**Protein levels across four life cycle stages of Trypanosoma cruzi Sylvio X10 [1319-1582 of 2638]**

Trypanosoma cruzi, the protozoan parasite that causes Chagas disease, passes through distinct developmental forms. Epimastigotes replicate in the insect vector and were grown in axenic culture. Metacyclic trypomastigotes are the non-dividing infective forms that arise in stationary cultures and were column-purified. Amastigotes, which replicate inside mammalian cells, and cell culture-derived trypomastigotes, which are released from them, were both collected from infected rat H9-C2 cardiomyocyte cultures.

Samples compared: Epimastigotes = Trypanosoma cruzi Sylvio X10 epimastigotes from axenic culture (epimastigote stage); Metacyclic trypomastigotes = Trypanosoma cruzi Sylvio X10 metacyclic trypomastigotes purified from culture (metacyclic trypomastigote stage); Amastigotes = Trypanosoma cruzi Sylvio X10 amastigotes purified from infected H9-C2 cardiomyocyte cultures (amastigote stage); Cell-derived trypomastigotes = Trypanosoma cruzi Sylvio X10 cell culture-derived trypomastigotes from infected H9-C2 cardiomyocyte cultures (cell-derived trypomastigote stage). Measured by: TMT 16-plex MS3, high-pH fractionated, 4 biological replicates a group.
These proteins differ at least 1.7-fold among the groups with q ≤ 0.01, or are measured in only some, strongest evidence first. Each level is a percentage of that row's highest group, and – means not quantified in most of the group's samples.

Gene	Protein id	Name	Epimastigotes	Metacyclic trypomastigotes	Amastigotes	Cell-derived trypomastigotes
TCDM_00895	V5BRC4	Cap-specific mRNA (nucleoside-2'-O-)-methyltransferase	100	51	81	33
C4B63_304g12	A0A2V2ULC8	Uncharacterized protein	100	42	28	51
TCDM_14213	V5BYE7	Dpy-30 motif containing protein	54	100	33	80
C4B63_45g121	A0A2V2V6L4	Putative 6-phosphofructo-2-kinase/fructose-2,6-biphosphatase	32	100	32	52
C4B63_28g106	A0A2V2VF21	Malic enzyme	100	54	23	85
C4B63_90g46	A0A2V2UTY6	Putative cysteine synthase	36	100	51	45
C4B63_58g67	A0A2V2V240	glutaryl-CoA dehydrogenase (ETF)	36	65	100	62
TCDM_05259	V5BJ54	Pumilio/PUF RNA binding protein 2	100	30	38	35
C4B63_113g64	A0A2V2UU27	Uncharacterized protein	100	30	95	38
C3747_18g1042c	A0A2V2W253	Putative 40S ribosomal protein S27	100	40	33	77
C3747_51g242	A0A2V2WVD8	Uncharacterized protein	63	25	68	100
TCDM_14074	V5BDP3	Ubiquitin-conjugating enzyme e2	37	70	100	79
TCDM_04378	V5BR17	Uncharacterized protein	47	100	17	72
C4B63_40g29	A0A2V2V6S9	Flagella associated protein	51	100	21	63
C3747_43g94	A0A2V2WYA8	mRNA (guanine-N(7))-methyltransferase	100	41	56	49
C3747_140g34	A0A2V2W8S7	Uncharacterized protein	100	42	47	63
Tc00.1047053507035.120	Q4DNL4	Uncharacterized protein	100	40	29	50
TCDM_00709	V5BBE3	Unspecified product	40	30	100	40
TCDM_10531	V5D2X9	p-nitrophenylphosphatase	36	72	93	100
TCDM_08056	V5BHK0	Transaldolase	50	100	52	42
C4B63_40g94	A0A2V2V6Q0	Basal body component	35	100	23	59
TCDM_00002	V5BXN2	Uncharacterized protein	30	100	20	75
TCDM_01047	V5DS69	Enkurin domain-containing protein	27	100	32	57
C4B63_13g261	A0A2V2VNP8	Uncharacterized protein	100	26	40	39
TCDM_04469	V5BGD8	Phosphoglycerate kinase	100	45	31	47
TCDM_05559	V5DEU3	Coiled-coil domain-containing protein 39	33	100	24	66
C3747_26g205	A0A2V2XB70	Uncharacterized protein	100	30	32	40
C3747_68g151	A0A2V2WRT4	Putative chaperone DNAJ protein	64	41	30	100
Tc00.1047053511293.50	Q4DDL0	Kinesin, putative	100	37	83	76
C4B63_12g192	A0A2V2VTG9	Uncharacterized protein	78	100	60	39
C4B63_6g500	A0A2V2VYS2	Putative dynein heavy chain	24	100	37	62
C4B63_21g86	A0A2V2VMU2	Glutamic acid rich protein	100	34	84	53
C3747_92g78	A0A2V2WP39	Uncharacterized protein	100	36	47	48
Tc00.1047053511815.40	Q4DJA1	Guide RNA associated protein, GAP2	100	35	62	44
Tc00.1047053507547.40	Q4D8W2	Enoyl-CoA hydratase/Enoyl-CoA isomerase/3-hydroxyacyl-CoA dehydrogenase, putative	100	65	33	43
TCDM_09229	V5D6H5	Mak10 subunit	100	46	34	50
C4B63_31g226	A0A2V2VB15	Putative glutamine dependent carbamoyl-phosphate synthase	100	59	37	69
C4B63_91g37	A0A2V2UWE8	ATP synthase subunit alpha, mitochondrial	44	80	100	60
C4B63_61g24	A0A2V2UZ19	Putative FG-GAP repeat protein	100	34	46	55
Tc00.1047053510877.110	Q4DPU8	Vps52 coiled-coil domain-containing protein	33	38	59	100
TCDM_03836	V5DJ24	Trichohyalin-plectin-homology domain-containing protein	50	100	28	48
C4B63_57g120	A0A2V2V5T2	Flagellar Member 1	18	100	22	89
C3747_40g144	A0A2V2WZL1	Putative aldehyde dehydrogenase	81	67	100	39
C3747_73g169	A0A2V2WNC8	Putative TPR-repeat-containing chaperone protein DNAJ	100	36	43	73
TCDM_04319	V5BH81	Uncharacterized protein	100	68	46	44
TCDM_01046	V5BAE3	Protein-serine/threonine kinase	100	99	43	28
C4B63_8g62	A0A2V2VTN4	NUC153 domain-containing protein	100	26	–	43
C3747_73g12	A0A2V2WQH6	Putative DnaJ chaperone protein	43	47	100	53
C4B63_24g263	A0A2V2VH32	Putative nitrilase	100	75	42	41
TCDM_04267	V5BR85	Generic methyltransferase	100	75	35	64
C3747_9g256	A0A2V2XHH7	Putative radial spoke protein 3	25	100	31	86
TCDM_00071	V5C2Q3	Uncharacterized protein	70	31	100	35
TCDM_06816	V5DBS9	Nucleoporin	38	100	97	59
C4B63_6g582	A0A2V2VVU2	Uncharacterized protein	100	100	18	62
C3747_1g471	A0A2V2XP82	Radial spoke head protein 9 homolog	32	100	22	63
C3747_28g332	A0A2V2X428	Uncharacterized protein	59	100	32	77
C3747_117g84	A0A2V2WCH7	Cytochrome b5 domain-containing protein 1	29	100	77	88
C3747_228g14	A0A2V2VS20	Putative heat shock protein 110	49	40	100	81
Tc00.1047053510741.180	Q4DRK9	Probable eukaryotic initiation factor 4A	100	41	47	67
C4B63_4g64	A0A2V2VZD5	ADP/ATP translocase	38	63	52	100
C4B63_64g115	A0A2V2V3Q3	Uncharacterized protein	100	55	36	94
TCDM_14147	V5AVE3	SKP1 component dimerisation domain-containing protein	38	62	88	100
A0A6B7FNM3	A0A6B7FNM3	Phosphodiesterase	19	100	20	38
C3747_243g33	A0A2V2VAY8	Putative cytochrome c oxidase subunit VI	95	100	41	41
C3747_15g227	A0A2V2XB69	Proteasome activator complex subunit 4 C-terminal domain-containing protein	100	37	–	51
C4B63_52g133	A0A2V2V0U6	Putative kinesin-like protein	77	56	100	30
Tc00.1047053511391.180	Q4DU57	Golgi/lysosome glycoprotein, putative	29	47	100	34
TCDM_04545	V5B0R0	Mitochondrial import receptor subunit	100	64	37	46
TCDM_11736	V5AJB0	Uncharacterized protein	25	100	40	62
C4B63_17g115	A0A2V2VRP2	Putative ADP-ribosylation factor GTPase activating protein 1	47	44	100	89
TCDM_05815	V5BMI4	B30.2/SPRY domain-containing protein	24	80	33	100
C4B63_304g13	A0A2V2UHA0	Putative nucleosome assembly protein	100	39	55	77
C4B63_4g467	A0A2V2VZW6	CH-like domain-containing protein	44	84	37	100
C3747_25g16	A0A2V2X5A2	Alpha-1,3/1,6-mannosyltransferase ALG2	39	44	63	100
TCDM_03750	V5BSF6	Cilia-and flagella-associated protein 96	28	100	30	53
TCDM_03040	V5DLG6	U-box domain protein	100	79	36	67
MOQ_001311	K2NU21	Haloacid dehalogenase-like hydrolase, putative	98	100	–	33
TCDM_01341	V5DR38	Transmembrane protein	41	86	100	53
Tc00.1047053509455.114	Q4DIB5	Uncharacterized protein	67	100	30	48
Tc00.1047053506945.200	Q4DX80	Mago nashi-like protein, putative	38	27	100	70
C3747_47g127	A0A2V2WZ46	Uncharacterized protein	37	42	100	60
C3747_37g173	A0A2V2X1M9	Putative ATP-dependent RNA helicase	100	47	37	46
ECC02_007353	A0A7J6XZQ2	Tyrosine aminotransferase	88	100	20	35
C3747_36g159	A0A2V2X6V6	Putative prefoldin subunit	100	35	37	49
TCDM_04343	V5BLF3	Uncharacterized protein	100	36	34	50
C4B63_63g88	A0A2V2V0W6	Rib72 protein-like protein	35	100	21	58
TCDM_08491	V5AS93	aspartate--tRNA ligase	100	72	37	65
TCDM_13904	V5BR05	Uncharacterized protein	100	48	35	70
TCDM_07242	V5BAG5	Uncharacterized protein	95	100	29	57
C4B63_31g109	A0A2V2VD53	Putative ribose-phosphate pyrophosphokinase	100	66	39	46
TCDM_00877	V5BRA9	E3 ubiquitin-protein ligase listerin	100	99	55	37
C4B63_7g251	A0A2V2VUV1	EF-hand domain-containing protein	25	100	38	78
TCDM_00274	V5C216	Flagellum attachment zone protein 19	52	100	26	45
C4B63_4g99	A0A2V2VYJ0	Uncharacterized protein	23	100	28	94
MOQ_005889	K2M5W0	Uncharacterized protein	100	88	37	46
C4B63_2g289	A0A2V2UU00	Heat shock protein 70 (Hsp70)	42	42	100	95
C3747_41g83	A0A2V2WYW7	Eukaryotic translation initiation factor 4E-4	100	69	28	66
TCDM_03103	V5B4M0	Glutamate dehydrogenase	65	100	69	39
Tc00.1047053511807.60	Q4E1D9	Uncharacterized protein	100	40	37	40
C4B63_18g29	A0A2V2VJD9	Putative phosphopantothenoylcysteine decarboxylase	43	40	100	48
C3747_222g70	A0A2V2VTR0	Cilia- and flagella-associated protein 20	70	100	28	72
TCDM_08806	V5BBH0	Uncharacterized protein	100	35	35	47
C4B63_41g208	A0A2V2V9W0	Serine/threonine-protein phosphatase	43	100	68	37
Tc00.1047053508785.10	Q4CNH5	Metaxin glutathione S-transferase domain-containing protein	100	68	52	37
TCDM_03631	V5DJK9	NADH-dependent fumarate reductase	63	100	36	55
C4B63_128g42	A0A2V2UQA6	Putative paraflagellar rod component par4	31	100	19	63
Tc00.1047053503719.20	Q4CQU0	Small ribosomal subunit protein uS2	82	40	49	100
TCDM_01579	V5BTT3	Uncharacterized protein	96	33	100	46
Tc00.1047053506673.30	Q4D6C9	Uncharacterized protein	42	100	31	51
TCDM_00682	V5C1B1	Sister chromatid cohesion protein	100	38	83	48
ECC02_011813	A0A7J6XM42	Tr-type G domain-containing protein	100	50	36	61
C4B63_13g296	A0A2V2VNM9	Uncharacterized protein	25	91	33	100
C4B63_138g38	A0A2V2US03	Uncharacterized protein	28	98	53	100
Tc00.1047053507541.30	Q4CSP0	non-specific serine/threonine protein kinase	71	100	61	33
TCDM_00444	V5BWU6	U2 small nuclear ribonucleoprotein 40K	40	50	100	51
C4B63_76g56	A0A2V2UWA7	tRNA-binding domain-containing protein	100	49	43	48
TCDM_06077	V5BCP2	Kinetoplast DNA-associated protein	72	38	100	48
Tc00.1047053510355.269	Q4DXF7	Cytochrome b5, putative	100	40	34	41
C4B63_198g23	A0A2V2UNZ6	Putative retrotransposon hot spot (RHS) protein	100	83	60	39
C4B63_28g112	A0A2V2VBZ1	Mitochondrial RNA binding protein 1	96	100	32	45
C4B63_63g39	A0A2V2V222	EF-hand domain-containing protein	28	100	34	74
TCDM_02662	V5BVG4	Leucine-rich repeat protein (LRRP)	30	100	26	65
Tc00.1047053508625.150	Q4DBR1	L-ribulokinase, putative	100	40	37	42
C4B63_14g188	A0A2V2VRF3	Uncharacterized protein	100	39	55	66
C3747_47g274	A0A2V2VV25	Uncharacterized protein	100	86	39	74
TCDM_14453	V5DCW6	Ribose 5-phosphate isomerase	93	100	46	36
TCDM_06504	V5BL02	Flagellar attachment zone protein 1 conserved domain-containing protein	100	31	59	44
C4B63_6g98	A0A2V2VW64	RNA uridylyltransferase	42	43	100	77
ECC02_003022	A0A7J6YCJ6	Hemagluttinin family protein	29	51	100	34
TCDM_04083	V5B297	Hook complex protein, conserved	37	56	100	44
C4B63_46g51	A0A2V2V453	Transmembrane 9 superfamily member	63	31	100	71
C3747_60g73	A0A2V2WT00	Uncharacterized protein	100	97	–	28
TCDM_02356	V5B6H7	FYVE, RhoGEF and PH domain-containing protein 2	31	42	100	52
C3747_21g202	A0A2V2X8W8	U2A'/phosphoprotein 32 family A C-terminal domain-containing protein	29	100	78	95
TCDM_04149	V5BHK4	Protein dpy-30	30	100	30	73
C3747_47g91	A0A2V2WXG8	EF-hand domain-containing protein	23	100	29	42
C4B63_17g216	A0A2V2VL67	Putative DnaJ	33	100	18	60
C4B63_4g560	A0A2V2VY69	Putative cation transporter	100	65	25	48
C3747_33g1455c	A0A2V2X1R6	Uncharacterized protein	100	43	36	39
C4B63_85g66	A0A2V2UWV2	EF-hand domain-containing protein	30	100	35	61
C3747_23g327	A0A2V2XC95	Putative carnitine O-acetyltransferase	94	100	–	32
C4B63_148g25	A0A2V2VL56	Chaperonin HSP60, mitochondrial	100	55	40	37
C4B63_14g17	A0A2V2VNG1	Putative small G-protein	35	93	95	100
TCDM_05606	V5DEM3	methionine--tRNA ligase	100	48	43	57
TPNI	Q8T8E0	Tryparedoxin	48	91	100	60
Rab5	Q58XP3	Putative Ras-related protein Rab5A	46	59	60	100
Tc00.1047053510287.10	Q4CU79	Dynein light chain	48	100	18	60
TCDM_05509	V5BE61	Uncharacterized protein	30	100	39	65
C4B63_30g174	A0A2V2VB90	Tetratricopeptide repeat	52	100	33	70
Tc00.1047053507023.80	Q4DZ78	Uncharacterized protein	31	100	37	85
TCDM_09452	V5D5S5	Glucosidase II subunit alpha	40	48	85	100
C3747_2g535	A0A2V2XN46	AP complex subunit sigma	69	44	100	57
C4B63_147g165c	A0A2V2UND0	Putative ribosomal protein L38	54	36	75	100
C3747_33g123	A0A2V2X311	tRNA (adenine(58)-N(1))-methyltransferase non-catalytic subunit TRM6	100	34	41	82
C4B63_152g41	A0A2V2UND7	Putative retrotransposon hot spot (RHS) protein	100	96	44	42
C4B63_143g20	A0A2V2VDM5	glutamine synthetase	43	41	100	45
TCDM_09440	V5B5G8	Poly(A) export protein	41	100	81	50
C4B63_17g84	A0A2V2VKL2	Calpain catalytic domain-containing protein	32	100	36	69
C4B63_16g163	A0A2V2VLN7	Pyridoxal phosphate homeostasis protein	100	49	30	39
C3747_192g33	A0A2V2UPJ0	Biogenesis of lysosome-related organelles complex 1 subunit 3	73	43	70	100
Q7YWE5	Q7YWE5	Purine nucleoside phosphorylase	65	100	19	41
MOQ_000477	K2PEB6	Uncharacterized protein	43	93	100	47
C3747_47g239	A0A2V2WXB0	Uncharacterized protein	35	100	29	59
C4B63_40g52	A0A2V2V6U9	Tetratricopeptide SHNi-TPR domain-containing protein	100	35	61	52
C3747_271g40	A0A2V2VFX3	NTF2 domain-containing protein	87	41	84	100
C4B63_128g44	A0A2V2UTV0	Major vault protein	100	56	49	76
C4B63_14g248	A0A2V2VU69	Protein kinase domain-containing protein	100	60	39	41
C3747_203g65	A0A2V2W0B3	Putative trans-sialidase, Group VI	100	44	33	30
C4B63_18g208	A0A2V2VKN8	Meiosis-specific nuclear structural protein 1	27	100	24	60
C4B63_259g9	A0A2V2UIN2	Putative Ran-binding protein	100	59	–	30
Tc00.1047053511391.140	Q4DU60	AP-2 complex subunit alpha	–	41	100	66
TCDM_01810	V5B8H7	Uncharacterized protein	43	100	96	62
TCDM_14336	V5BBM5	Ras-related protein rab-2a	43	55	100	62
C4B63_2g346	A0A2V2W226	Uncharacterized protein	45	31	100	48
C3747_100g81	A0A2V2WG44	Uncharacterized protein	34	60	100	92
C4B63_23g226	A0A2V2VIS8	Right handed beta helix domain-containing protein	24	100	37	65
TCDM_04890	V5BJT9	Uncharacterized protein	33	65	100	72
TCDM_10292	V5BCH0	fructose-bisphosphatase	28	100	50	100
MOQ_009355	K2MMN2	Uncharacterized protein	38	69	78	100
C4B63_208g24	A0A2V2UNI8	Putative nucleoporin (NUP54/57)	41	70	100	53
Tc00.1047053508041.60	Q4CXW9	Eukaryotic peptide chain release factor GTP-binding subunit	100	38	66	75
TCDM_08533	V5BC36	Present in the outer mitochondrial membrane proteome 22	100	41	–	26
ECC02_008011	A0A7J6XYC5	Cyclic nucleotide-binding domain-containing protein	31	100	23	64
C4B63_12g196	A0A2V2VQS0	Uncharacterized protein	100	22	25	42
C4B63_188g41	A0A2V2URT6	Uncharacterized protein	41	100	26	45
Tc00.1047053510339.74	Q4DA69	Mitochondrial carrier protein, putative	37	43	29	100
TCDM_07917	V5BDJ7	Fibronectin type-III domain-containing protein	31	100	24	69
TCDM_04691	V5DGR4	Coiled-coil flagellar protein, move backward only 2	52	100	25	71
Tc00.1047053511903.190	Q4DU76	STOP axonemal protein	26	100	22	61
C3747_33g77	A0A2V2X856	Sucrase/ferredoxin-like family protein	100	52	29	48
Tc00.1047053506977.60	Q4DBY3	MICOS complex subunit MIC10	34	100	75	58
TCDM_07377	V5BEV5	Trichohyalin	65	30	100	44
C3747_411g14	A0A2V2UXR3	Putative retrotransposon hot spot (RHS) protein	38	52	100	52
C4B63_26g227	A0A2V2VD86	Putative actin-like protein	25	100	24	75
CPSF30	Q6BCA8	Cleavage polyadenylation specificity factor CPSF30	100	41	41	40
TCDM_13998	V5BAT7	Uncharacterized protein	35	52	100	42
C4B63_188g47	A0A2V2UQ81	Uncharacterized protein	86	40	88	100
Tc00.1047053507649.10	Q4DHW5	Radial spoke protein RSP9	32	100	23	71
C4B63_22g161	A0A2V2VGG6	Putative calpain-like cysteine peptidase	55	100	31	58
C3747_10g228	A0A2V2XG33	Zinc finger, MYND-type containing 10	100	68	39	48
C4B63_93g71	A0A2V2UVX0	Putative soluble N-ethylmaleimide sensitive factor (NSF) attachment protein	42	73	100	62
C4B63_221g25	A0A2V2UNW4	Putative actin interacting protein-like protein	27	74	44	100
C4B63_18g347	A0A2V2VJJ0	B box-type domain-containing protein	100	35	71	41
TCDM_04540	V5BL37	CCT-beta	100	46	44	66
Tc00.1047053509351.4	Q4CM76	Ribosomal protein L38, putative	63	32	39	100
Tc00.1047053506201.70	Q4DG83	Serine/threonine-protein phosphatase	31	100	41	74
C4B63_32g21	A0A2V2VDN9	START domain-containing protein	100	36	49	59
ECC02_008707	A0A7J6XV96	Basal body protein	60	36	100	85
TCDM_05710	V5AY06	Uncharacterized protein	29	100	34	72
C3747_193g31	A0A2V2W0B9	Ubiquitin-fold modifier-conjugating enzyme 1	73	36	46	100
C4B63_30g291	A0A2V2VDC4	Putative retrotransposon hot spot (RHS) protein	100	35	26	44
C3747_49g156	A0A2V2WVT0	Uncharacterized protein	49	100	78	46
Tc00.1047053511825.63	Q4DQ47	peptidylprolyl isomerase	31	100	32	67
C4B63_13g270	A0A2V2VNN9	Fructose-bisphosphate aldolase	53	56	41	100
C4B63_123g35	A0A2V2UQP6	HEAT repeat-containing protein 1	100	33	35	51
TCDM_01713	V5B873	Calcium-transporting ATPase	54	100	71	41
C4B63_47g111	A0A2V2V9D2	Multifunctional fusion protein	99	100	32	42
C4B63_39g359	A0A2V2V7C8	Uncharacterized protein	27	100	26	78
Tc00.1047053511277.340	Q4E5G0	Uncharacterized protein	28	100	23	71
TCDM_06490	V5BBV3	PIH1D1/2/3 CS-like domain-containing protein	100	69	36	64
C3747_23g134	A0A2V2X8N0	Uncharacterized protein	23	77	59	100
C4B63_17g198	A0A2V2VL77	DUF4200 domain-containing protein	25	100	56	76
C4B63_63g58	A0A2V2UXQ2	NUC153 domain-containing protein	33	37	100	87
C4B63_95g12	A0A2V2UTA5	Nucleoside-diphosphate kinase	41	100	21	67
TCDM_02425	V5B654	1,2-Dihydroxy-3-keto-5-methylthiopentene dioxygenase	28	91	42	100
TCDM_01035	V5BAD3	ARM-like helical domain-containing protein	48	40	75	100
TCDM_05968	V5AXN2	Uncharacterized protein	70	100	84	46
TCDM_00228	V5BD26	galactokinase	100	94	38	37
C4B63_184g39	A0A2V2UPJ5	Putative heat shock protein DNAJ	100	31	45	48
C4B63_2g393	A0A2V2W3P6	RRM domain-containing protein	100	61	43	33
C3747_93g51	A0A2V2WIY0	Cytochrome oxidase subunit VII	59	100	42	48
C4B63_9g253	A0A2V2VUL8	Variant surface glycoprotein	44	100	36	67
ECC02_002101	A0A7J6YEE5	V-type proton ATPase subunit H	100	42	38	40
TCDM_06700	V5BBB7	Retrotransposon hot spot (RHS) protein	84	42	100	79
TCDM_01596	V5BP91	Cilia- and flagella-associated protein 91	45	100	29	61
C4B63_7g145	A0A2V2VYL5	Uncharacterized protein	42	100	67	40
C3747_61g192	A0A2V2WRT5	Putative monothiol glutaredoxin	100	77	45	48
C3747_141g14	A0A2V2V4Y0	Putative cytochrome c oxidase VIII (COX VIII)	47	100	55	43
C4B63_528g5	A0A2V2UH87	Uncharacterized protein	28	41	38	100
C3747_547g11	A0A2V2UT55	Phosphoinositide phospholipase C	39	81	100	62
C4B63_4g1393c	A0A2V2W1J2	U1-type domain-containing protein	100	31	35	33
C4B63_30g290	A0A2V2VGV3	Putative mercaptopyruvate sulfurtransferase	40	57	100	47
C3747_2g43	A0A2V2XMQ0	RING-type E3 ubiquitin transferase	100	85	65	42
C4B63_14g159	A0A2V2VQU8	Immunodominant antigen	27	100	29	54
C4B63_605g2	A0A2V2UKC1	Putative retrotransposon hot spot (RHS) protein	100	73	60	36
TCDM_00483	V5BS80	Probable eukaryotic initiation factor 4A	63	48	53	100
TCDM_03645	V5BN83	Endonuclease/exonuclease/phosphatase domain-containing protein	95	100	37	73
TCDM_04763	V5BK99	Centrosomal protein POC5	100	50	26	69
C3747_322g12	A0A2V2V7M7	B30.2/SPRY domain-containing protein	28	100	31	91
TCDM_04625	V5BQ28	Calpain cysteine peptidase	30	100	36	71
C3747_1g173	A0A2V2XQ03	Putative Ras-related protein Rab4	48	55	100	46
TCDM_05477	V5BN85	Adenylate kinase	33	100	30	86
C4B63_40g33	A0A2V2VA91	Proteasome inhibitor PI31 subunit	39	51	100	44
ECC02_009284	A0A7J6XTF3	Electon transport protein SCO1/SCO2	100	64	35	59
TCDM_08350	V5ASG2	Acetyl-coenzyme A synthetase	100	92	38	40
C4B63_104g83	A0A2V2UVX5	Putative adrenodoxin	100	25	67	36
C4B63_40g130	A0A2V2V901	CCDC81 HU domain-containing protein	30	100	27	51
C4B63_54g50	A0A2V2V177	Uncharacterized protein	32	85	69	100
C4B63_218g30	A0A2V2UQJ3	Uncharacterized protein	34	93	45	100
C4B63_19g101	A0A2V2VIT7	U-rich RNA-binding protein UBP-2	39	62	100	89
C4B63_15g18	A0A2V2VT04	Putative NADH-dependent fumarate reductase	48	51	46	100
TCDM_09288	V5AQD0	Microtubule-associated protein	33	100	25	66
C4B63_30g145	A0A2V2VH80	Electron transfer flavoprotein subunit alpha	44	100	90	57
C3747_249g4	A0A2V2VKJ6	Uncharacterized protein	33	31	60	100